## Positive-mode metabolite profile of human HOG oligodendroglioma cells with or without IDH1 R132H, treated with the DHODH inhibitor BAY 2402234

HOG, a human oligodendroglioma cell line, was engineered to express either an empty vector or the IDH1 R132H mutant, which makes the oncometabolite 2-hydroxyglutarate. Each line was treated for 24 hours with 10 nM BAY 2402234 or with DMSO. BAY 2402234 is a brain-penetrant inhibitor of dihydroorotate dehydrogenase (DHODH), the enzyme that oxidises dihydroorotate to orotate in de novo pyrimidine synthesis. Polar metabolites were extracted and measured by HILIC LC-MS in positive ion mode.

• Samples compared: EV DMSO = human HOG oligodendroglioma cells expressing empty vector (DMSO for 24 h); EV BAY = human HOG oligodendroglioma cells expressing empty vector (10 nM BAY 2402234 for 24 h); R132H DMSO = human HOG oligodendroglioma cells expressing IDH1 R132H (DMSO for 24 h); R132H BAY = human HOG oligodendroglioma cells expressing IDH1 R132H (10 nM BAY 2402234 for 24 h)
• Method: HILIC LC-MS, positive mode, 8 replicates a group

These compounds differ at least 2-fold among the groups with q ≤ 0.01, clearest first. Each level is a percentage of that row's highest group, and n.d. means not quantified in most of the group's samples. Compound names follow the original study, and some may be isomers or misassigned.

• N-Acetylneuraminic acid [EV DMSO = 6, EV BAY = 97, R132H DMSO = 10, R132H BAY = 100]
• Phosphoethanolamine [EV DMSO = 7, EV BAY = 53, R132H DMSO = 22, R132H BAY = 100]
• Deoxyadenosine [EV DMSO = 17, EV BAY = 100, R132H DMSO = 15, R132H BAY = 85]
• Phosphoserine [EV DMSO = 11, EV BAY = 100, R132H DMSO = 10, R132H BAY = 70]
• CAR 5:0;OH [EV DMSO = 100, EV BAY = 42, R132H DMSO = 67, R132H BAY = 33]
• CAR 5:0 [EV DMSO = 100, EV BAY = 41, R132H DMSO = 62, R132H BAY = 34]
• Carnitine [EV DMSO = 91, EV BAY = 39, R132H DMSO = 100, R132H BAY = 49]
• CAR 3:0 [EV DMSO = 100, EV BAY = 45, R132H DMSO = 69, R132H BAY = 41]
• Cystathionine [EV DMSO = 50, EV BAY = 41, R132H DMSO = 100, R132H BAY = 69]
• Aminoadipic acid [EV DMSO = 100, EV BAY = 44, R132H DMSO = 55, R132H BAY = 49]
• CAR 6:0;OH [EV DMSO = 49, EV BAY = 36, R132H DMSO = 100, R132H BAY = 38]
• N-Acetyl-2-aminoadipic acid [EV DMSO = 57, EV BAY = 39, R132H DMSO = 85, R132H BAY = 100]
• Hypoxanthine [EV DMSO = 34, EV BAY = 93, R132H DMSO = 34, R132H BAY = 100]
• Nicotinamide mononucleotide [EV DMSO = 20, EV BAY = 34, R132H DMSO = 64, R132H BAY = 100]
• PC 44:8 [EV DMSO = 59, EV BAY = 100, R132H DMSO = 16, R132H BAY = 23]
• Trigonelline [EV DMSO = 62, EV BAY = 44, R132H DMSO = 89, R132H BAY = 100]
• Glucose 1-phosphate [EV DMSO = 75, EV BAY = 39, R132H DMSO = 100, R132H BAY = 59]
• 6-Phosphogluconolactone [EV DMSO = 52, EV BAY = 31, R132H DMSO = 100, R132H BAY = 53]
• N-alpha-Acetyllysine [EV DMSO = 100, EV BAY = 95, R132H DMSO = 46, R132H BAY = 22]
• Arginyl-alanine [EV DMSO = 23, EV BAY = 45, R132H DMSO = 83, R132H BAY = 100]
• O-Acetylserine [EV DMSO = 99, EV BAY = 43, R132H DMSO = 100, R132H BAY = 34]
• O-Succinylhomoserine [EV DMSO = 27, EV BAY = 21, R132H DMSO = 100, R132H BAY = 52]
• CAR 16:0 [EV DMSO = 44, EV BAY = 49, R132H DMSO = 81, R132H BAY = 100]
• CAR 8:0;OH [EV DMSO = 47, EV BAY = 35, R132H DMSO = 100, R132H BAY = 36]
• CAR 12:0 [EV DMSO = 24, EV BAY = 68, R132H DMSO = 33, R132H BAY = 100]
• Guanosine [EV DMSO = 30, EV BAY = 14, R132H DMSO = 100, R132H BAY = 44]
• CAR 14:0 [EV DMSO = 32, EV BAY = 82, R132H DMSO = 60, R132H BAY = 100]
• CAR 18:1 [EV DMSO = 46, EV BAY = 54, R132H DMSO = 78, R132H BAY = 100]
• PE 40:7 [EV DMSO = 64, EV BAY = 100, R132H DMSO = 43, R132H BAY = 81]
• Alanyltyrosine [EV DMSO = 38, EV BAY = 40, R132H DMSO = 100, R132H BAY = 77]

Drug treatment rather than genotype sets the pattern for several rows. N-acetylneuraminic acid, phosphoethanolamine and hypoxanthine are all higher with BAY 2402234 in both lines, while carnitine and short-chain acylcarnitines such as CAR 3:0 and CAR 5:0 are lower.